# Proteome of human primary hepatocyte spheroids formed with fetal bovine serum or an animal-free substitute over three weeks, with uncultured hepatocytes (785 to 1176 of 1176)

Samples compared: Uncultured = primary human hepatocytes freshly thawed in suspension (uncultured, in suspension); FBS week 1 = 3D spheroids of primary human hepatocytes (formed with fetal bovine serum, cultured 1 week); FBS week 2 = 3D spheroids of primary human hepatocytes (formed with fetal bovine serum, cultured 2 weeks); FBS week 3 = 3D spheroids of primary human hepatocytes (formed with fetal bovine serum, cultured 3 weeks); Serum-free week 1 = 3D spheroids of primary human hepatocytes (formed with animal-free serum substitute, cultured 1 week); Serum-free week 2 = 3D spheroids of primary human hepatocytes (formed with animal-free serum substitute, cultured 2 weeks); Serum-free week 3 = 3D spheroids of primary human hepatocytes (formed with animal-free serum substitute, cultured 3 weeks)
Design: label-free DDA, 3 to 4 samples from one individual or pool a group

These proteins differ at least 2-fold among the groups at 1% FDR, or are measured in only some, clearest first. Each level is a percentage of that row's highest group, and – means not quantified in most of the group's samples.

symbol,Uncultured,FBS week 1,FBS week 2,FBS week 3,Serum-free week 1,Serum-free week 2,Serum-free week 3
VSNL1,100,48,51,28,–,34,26
CNPY2,77,49,72,100,52,62,59
IYD,78,50,94,100,43,56,82
H1-10,100,–,–,45,–,43,27
UPP1,–,40,–,–,100,66,43
MARS2,42,61,79,100,92,99,91
FBLN1,–,100,38,29,–,–,–
PEX19,100,34,37,37,50,48,34
ATXN2,53,32,45,100,24,51,30
RPL18A,100,87,77,59,93,74,48
ALCAM,49,78,98,100,63,64,74
AHSA1,49,100,79,78,96,75,67
TRIP6,35,100,76,89,51,53,62
ATP5PF,100,59,53,51,73,55,44
CYP4F12,100,56,66,67,41,66,67
ATXN10,51,76,54,37,100,67,53
FDX1,100,51,42,41,41,53,49
HDDC3,100,43,38,44,47,48,37
CTSH,100,47,51,47,54,74,57
PLPBP,100,62,50,53,60,52,55
GALNT2,49,67,68,59,100,76,83
ARSA,39,–,96,80,60,100,98
EIF1AX/EIF1AY,36,41,36,100,40,37,25
SRXN1,27,66,54,67,100,63,67
FMO4,100,51,70,44,43,62,68
SEC11C,61,100,73,46,89,75,70
PI4K2A,33,59,72,65,100,78,76
MGST2,66,61,84,100,49,89,83
COL6A1,31,52,100,93,38,56,83
SPPL2A,37,59,61,50,100,71,77
YWHAZ,48,77,79,93,100,84,72
PSMD4,100,62,53,50,69,59,48
RPL5,100,70,61,61,85,55,41
DRG2,33,79,73,90,100,58,68
EGLN1,37,87,78,100,82,71,47
UGT1A3,48,64,66,48,100,92,83
ASAH1,50,58,84,86,71,82,100
RAB8B,32,40,60,100,75,76,71
ORMDL2,38,65,100,95,71,84,87
F7,–,–,100,–,–,27,–
ERMP1,49,47,60,66,75,87,100
H2AC11/H2AC14/H2AJ/…,100,10,–,–,14,–,–
DHX30,32,67,73,100,73,83,87
PSMB10,100,46,–,32,26,–,37
PSMB3,100,71,50,48,70,45,52
YARS2,50,62,74,81,86,96,100
MTDH,100,57,58,57,61,59,48
APOH,100,87,59,56,57,52,43
MRPL43,46,75,79,98,50,95,100
ACYP2,100,64,48,–,50,47,38
RPL31,83,100,63,85,90,67,38
ENOSF1,100,–,–,–,36,–,27
CARS2,55,41,49,56,80,84,100
NOP2,45,65,71,82,100,80,60
NAP1L1,40,86,98,100,80,77,86
MAN2C1,100,–,–,25,96,–,52
MRI1,100,49,61,49,48,47,41
ARSB,100,59,67,–,57,–,34
CMPK1,100,67,52,49,58,55,58
LPCAT3,100,50,70,63,50,58,69
TNC,–,–,43,21,–,45,100
FCGRT,100,71,62,41,54,51,47
SLC27A3,49,38,76,67,56,100,86
HMBS,100,66,47,43,54,53,39
MRPS7,32,43,62,100,55,68,62
IGF2R,33,48,56,59,100,66,61
TLCD4,100,60,66,41,59,74,62
TBC1D9B,37,97,–,–,100,28,–
TMBIM1,35,51,96,86,90,100,99
NMRK1,100,–,36,–,36,48,–
HEATR1,38,65,93,100,75,82,81
ITIH4,48,57,76,66,67,93,100
DHCR24,100,71,60,50,70,57,49
DDX21,40,65,71,100,82,79,83
CHCHD3,46,62,70,79,65,77,100
SERBP1,100,72,54,57,90,57,45
CBR1,100,70,51,47,59,59,57
BAG3,24,49,45,100,63,57,57
F5,–,52,79,100,–,49,53
ISG15,85,100,59,48,93,71,66
CDV3,37,80,55,69,100,60,51
AARS2,48,58,81,87,79,79,100
TMBIM6,100,45,27,75,50,58,63
G3BP2,35,42,50,100,50,59,55
NCKAP1,48,96,86,94,100,84,93
NDUFA2,100,77,69,64,74,58,48
MRPL9,49,59,81,100,69,90,90
COA6,100,–,39,–,41,36,–
SNAP23,39,61,84,79,100,100,83
CMAS,100,77,70,46,81,83,71
MIA2,100,51,60,65,47,59,54
AS3MT,100,53,45,37,44,55,43
CLTB,76,100,55,51,98,65,48
PPM1A,100,57,44,57,48,45,42
CA5A,100,55,42,58,46,–,44
SGSH,28,–,–,–,63,100,98
RPS6KA3,50,88,83,100,68,90,90
GGCX,73,63,73,50,70,100,76
MTARC1,100,51,63,47,52,54,54
ITGA5,49,87,83,94,75,81,100
APEX1,100,75,69,54,65,58,49
GOLM1,–,42,47,100,58,86,77
FAM210A,40,47,61,66,52,73,100
PEF1,38,66,81,100,51,62,89
RPL6,100,71,63,64,97,61,49
RPS15,100,60,55,61,65,53,44
LPGAT1,47,74,100,95,69,74,82
SAMHD1,34,70,53,45,61,100,51
CZIB,100,59,50,47,42,40,38
PGLS,100,69,54,49,63,54,48
ATP6AP1,36,–,–,82,86,76,100
RIC8A,38,95,100,60,88,81,90
PRMT1,45,88,82,80,92,100,90
CTSL,47,75,100,88,74,75,67
LANCL1,100,71,63,52,58,61,46
PLOD1,33,54,54,100,37,49,67
NFKB2,30,75,68,100,77,83,68
SUPT5H,100,61,64,–,50,67,33
GBP2,–,100,41,53,53,53,40
GLG1,44,76,81,60,100,90,100
POLR2H,61,100,78,–,99,68,43
RPS29,77,75,29,–,100,38,–
PARVA,88,99,68,50,100,69,61
VIL1,46,90,87,81,82,100,79
STK26/STK25,31,67,71,92,64,70,100
ARL3,100,40,43,–,–,34,44
AAMDC,100,65,61,–,39,48,–
HUWE1,100,58,50,34,60,51,44
COL6A3,40,19,100,57,24,36,50
CCS,100,72,–,43,57,53,47
SP100,47,78,95,83,86,89,100
H2BC9/H2BC15/H2BC4/…,100,45,63,59,53,60,62
GLOD4,100,60,52,55,48,48,49
STAT6,42,100,85,61,82,91,94
FARSA,45,71,66,100,78,69,67
EFL1,42,67,73,75,83,78,100
MSRB2,100,59,64,43,45,46,46
STAU1,100,47,46,45,47,52,48
RPL35A,49,100,64,61,91,71,54
PCNA,100,51,45,–,53,50,–
PPP6R2,100,51,50,42,48,55,43
GFM2,40,43,73,64,75,100,94
PTMA,60,68,74,100,55,61,43
BAX,53,60,58,100,44,53,72
SCO2,44,70,74,100,79,73,69
MCU,–,46,61,71,79,99,100
ANO10,39,91,100,64,80,71,52
HAO2,100,58,64,46,54,58,68
TJP1,45,70,86,100,58,69,65
TEX10,38,43,85,74,–,70,100
CLIP1,47,100,84,77,97,87,85
HGS,42,64,61,83,100,91,70
SAA1/SAA2,–,87,49,34,100,69,65
DHRS2,100,71,98,71,43,50,56
BCAP29,100,–,–,51,62,73,39
NAXE,100,63,52,53,56,46,59
VMP1,42,70,83,69,100,92,87
CD14,47,98,85,72,100,74,72
SFXN5,100,64,71,37,58,67,54
PAFAH1B2,52,100,50,48,83,56,58
SF3B5,100,–,43,–,39,–,51
DHFR,100,–,52,–,35,48,–
ENSA,–,46,68,100,48,–,52
HNMT,100,53,50,44,41,42,47
OSBP,100,61,50,63,57,62,57
RRAGC,45,53,82,83,100,79,84
GMPR2,100,57,40,46,53,51,39
ELOVL5,39,70,65,35,100,61,36
TOMM40,48,48,73,79,74,91,100
ACTR1B,61,32,44,80,43,43,100
CAVIN1,–,43,53,63,89,94,100
SEC16A,100,57,45,50,58,53,48
PSMB9,100,89,58,75,46,53,48
P3H1,47,62,65,89,100,87,83
MSMO1,100,55,50,41,48,53,55
TMEM33,43,79,70,79,92,79,100
CUTA,100,57,47,51,50,43,53
ARHGEF10L,100,61,56,–,51,49,42
ERG28,41,100,66,–,58,–,–
STX7,44,64,83,76,100,68,75
NAA15,46,83,74,100,85,75,70
TFAM,60,99,82,100,47,60,67
NDUFA3,75,100,68,56,69,43,49
ENAH,–,44,62,100,–,39,32
PLA2G12B,68,43,71,100,40,58,70
NRBP1,26,–,100,–,79,–,96
EMD,46,61,76,100,57,56,61
KDELR2,45,44,82,45,65,100,48
CSRP1,68,100,81,61,63,57,44
CALM3/CALM2/CALM1,100,77,70,57,78,66,49
AMPD2,94,100,42,–,46,43,–
FTO,100,56,–,–,60,46,42
B4GALT1,36,–,–,52,79,58,100
ABCD1,–,75,93,100,50,70,70
ABLIM1,41,77,100,84,71,69,74
LRBA,100,79,61,55,77,72,43
DTNA,33,52,51,100,36,56,73
NBAS,100,71,53,59,68,46,47
ARFIP2,35,–,44,100,47,66,62
IGSF8,46,65,99,95,85,100,78
RNASET2,100,63,60,–,39,56,–
PFKP,–,39,48,52,100,86,91
SAT2,100,64,59,36,52,72,43
SFXN3,–,54,82,87,72,95,100
C4A,100,52,62,64,46,56,64
KLC4,57,48,63,100,48,65,66
AP3D1,47,53,73,100,74,76,74
GSN,–,56,79,100,59,41,44
CYP4V2,100,51,48,39,45,52,41
CTSC,62,68,51,50,100,79,57
MTPN,100,92,68,74,76,69,43
FBXO6,48,–,100,99,83,78,81
PEX11G,100,45,82,72,56,56,83
MANF,46,54,58,100,65,75,93
SELENOF,100,–,–,–,–,51,45
ANXA13,–,62,100,93,36,46,55
SNRPF,65,55,37,100,66,70,51
TMEM11,46,–,–,71,79,85,100
MRPL12,49,62,76,77,78,84,100
SH3BGRL2,100,64,–,47,34,39,51
INSR,46,–,100,67,74,84,87
DPP9,61,84,63,57,100,69,50
MT-ATP8,89,63,65,100,55,61,42
SURF1,47,69,87,70,76,100,100
JPT1,–,70,43,52,100,71,–
UBA7,100,–,–,–,47,52,40
GLS,–,–,50,80,66,90,100
GOLPH3,49,70,88,75,100,99,72
SERPIND1,40,62,94,62,57,100,83
LRRFIP1,47,65,62,100,67,58,45
UFC1,100,62,51,48,73,63,44
MME,75,100,55,82,49,54,64
PUS1,42,87,90,76,82,100,86
CDK5,48,100,74,60,67,65,50
MMS19,49,64,67,100,99,84,66
RAB3GAP2,46,70,87,100,89,84,92
MRPS2,47,75,65,42,100,90,96
RHOT1,100,–,–,45,–,76,67
STX18,44,–,–,88,–,89,100
SDHD,100,86,70,43,99,63,73
ARMCX3,60,48,35,–,100,57,74
AQP9,100,45,–,–,–,45,37
PSMF1,43,31,–,42,44,56,100
BCAP31,48,100,94,97,80,83,68
TPM4,46,84,100,96,95,85,80
H2AC18/H2AC20,100,47,68,67,63,57,62
AGPAT3,88,80,100,86,38,66,76
ADD1,100,67,47,–,91,97,–
DIS3,49,90,80,78,100,74,73
CHCHD6,59,49,64,100,50,–,60
PYCARD,–,57,90,91,49,64,100
SFXN4,35,40,51,100,57,48,86
NIBAN2,36,89,99,96,100,61,80
COX15,50,63,70,62,76,85,100
OSTC,100,86,74,46,52,70,60
BCCIP,56,100,63,66,–,48,61
RPL19,91,100,64,63,95,64,48
WASHC4,48,62,62,67,71,86,100
MRPL4,46,78,79,97,96,89,100
C1R,45,79,100,91,58,82,85
NAGA,100,53,88,78,50,73,77
ABLIM3,49,93,100,85,97,85,92
ARPC5L,100,68,56,48,72,74,58
SERINC1,38,46,67,100,62,60,57
NUCKS1,100,–,54,62,51,44,41
G6PD,–,41,43,100,51,40,46
RHEB,44,100,89,71,86,81,77
GLRX,100,49,60,61,54,54,–
ATP5MF,81,84,47,56,97,68,100
PHKG2,100,47,–,–,–,–,–
MAP2K3,62,100,67,69,89,61,50
PPP1CB,54,57,69,–,69,67,100
HACD2,–,59,95,81,48,–,100
H2BC3/H2BC21/H2BC17/…,100,–,78,93,49,55,65
KGD4,100,53,49,89,94,79,84
TGOLN2,41,50,56,100,57,61,52
HIGD2A,40,–,41,53,–,100,64
AKR1B1,–,43,36,67,83,100,40
MOV10,100,88,82,74,86,72,39
PRG4,–,100,81,66,47,50,63
CUL5,100,–,63,–,50,60,54
MRPS34,57,45,40,98,58,70,100
ATP6V1C1,49,90,90,88,100,70,72
EXOSC4,60,90,100,–,70,–,49
TMCO1,48,66,59,67,100,80,95
GBA1,–,61,78,92,94,91,100
DPY30,73,49,74,78,58,81,100
ERAP1,100,59,85,63,49,63,65
ASCC3,44,79,97,84,95,90,100
RAB8A,55,55,62,100,50,55,56
BRIX1,45,71,74,100,89,89,70
UFD1,96,81,64,81,100,65,46
C5,44,82,100,65,57,70,70
ANGPTL8,–,49,82,100,–,63,52
PAM16,40,69,67,100,71,78,65
RDH10,100,43,49,–,–,48,44
PTBP3,45,78,100,69,89,95,90
ANP32B,–,–,–,–,100,48,–
RPL28,50,82,73,83,100,70,55
THYN1,100,67,70,–,52,–,47
CELF1,–,44,81,100,59,68,63
NPC1,–,–,49,–,95,95,100
VPS26B,100,63,49,52,55,61,63
MRPS6,47,51,65,69,81,100,100
ANO6,46,–,74,79,100,–,61
PEX3,100,41,47,79,63,67,51
ITGB3,41,54,63,99,72,82,100
RPL29,100,61,75,72,63,65,47
RAP2B,–,–,100,–,42,–,–
SLC16A2,100,45,53,–,54,63,–
URB1,44,–,–,–,–,89,100
GMDS,49,77,58,92,88,100,63
RRP1,–,49,71,75,66,84,100
LRSAM1,–,–,80,100,43,–,83
ARFGAP3,58,100,56,52,63,53,46
XPNPEP1,49,65,55,53,100,77,62
KYAT1,100,–,–,–,52,45,–
PEA15,42,66,62,92,100,–,–
UBXN1,49,76,95,100,85,70,61
RPA3,79,100,–,61,83,–,59
FYCO1,100,54,57,71,55,75,45
MAP4K4/TNIK/MINK1,46,71,88,98,100,93,90
PURA,100,47,61,71,90,57,56
DDI2,100,59,57,57,47,47,55
DNAJB9,–,52,100,84,44,64,82
SORBS3,71,100,48,69,90,56,70
TMEM14C,44,53,62,55,83,100,85
BST2,58,64,46,100,49,58,58
HINT3,100,63,52,67,48,70,78
UGT2A2/UGT2A1,100,67,50,51,52,47,71
MRPS15,–,42,59,100,49,71,58
ABCB10,48,59,74,82,72,87,100
LIMS1,–,100,–,–,–,47,–
MOCOS,46,67,91,100,62,65,67
MRPL15,–,–,65,47,100,69,–
PYM1,100,79,68,92,89,88,47
PITPNB,92,100,68,55,88,50,50
BRAF,100,56,79,49,69,74,69
SLC22A1,100,44,–,–,–,–,–
COX7C,77,–,–,81,–,64,100
STUB1,48,78,62,100,77,70,56
DPM3,49,52,57,100,57,61,48
MARCKS,–,59,54,76,100,86,64
NDUFA8,100,64,46,59,73,60,51
GAPVD1,45,55,–,100,60,66,72
SDC1,63,91,70,100,–,–,45
VTI1B,–,51,56,100,50,64,47
SLC39A14,84,100,60,48,67,69,77
NUB1,100,–,–,56,53,61,47
VPS45,47,–,–,56,100,51,60
SPATA20,47,70,78,71,60,79,100
GPAM,100,75,68,46,65,67,65
G6PC1,100,–,–,54,68,59,–
WDR77,57,50,53,100,60,58,62
PELP1,50,52,66,100,–,83,68
SF3B6,50,–,100,73,65,76,90
NUDT16,100,56,69,59,72,49,–
RETREG3,100,80,–,57,84,65,75
NDUFAF4,–,57,–,–,100,84,–
CAV1,–,–,–,52,100,98,85
TUBB2A,–,–,93,93,74,100,71
TSPO,–,57,66,100,51,63,58
COMMD9,–,–,88,86,79,84,100
CEP104,–,–,65,100,–,–,65
VAMP8,–,64,77,100,81,77,71
STX12,–,64,74,–,100,82,–
RAB43,–,–,63,–,–,87,100
CLNS1A,92,–,65,77,76,87,100
AIPL1,–,79,84,–,69,98,100
IL18,–,68,80,100,95,91,75
ADIRF,81,–,100,97,–,–,–
EI24,–,82,81,–,100,81,59
NUBP2,82,–,–,91,–,–,100
NDUFB11,–,–,86,81,–,71,100
CD9,–,–,–,95,100,76,75
NECTIN2,89,–,86,–,100,86,81
DOLPP1,100,–,90,70,–,86,86
MGAT4B,–,–,92,84,77,100,92
CLASP1,89,–,–,–,–,–,100
MAD1L1,–,81,99,100,–,–,–
DHPS,–,–,100,–,–,87,–
RBM3,–,–,–,–,100,86,–
SNAP29,–,88,93,–,100,–,–
TMEM109,–,–,97,–,100,99,94
CBR3,–,100,–,–,92,–,–
MAP3K14,–,–,–,100,–,–,–
ADH7,100,–,–,–,–,–,–
S100A9,100,–,–,–,–,–,–
CDA,100,–,–,–,–,–,–
PFKFB1,100,–,–,–,–,–,–
ZNF638,100,–,–,–,–,–,–
S100A8,100,–,–,–,–,–,–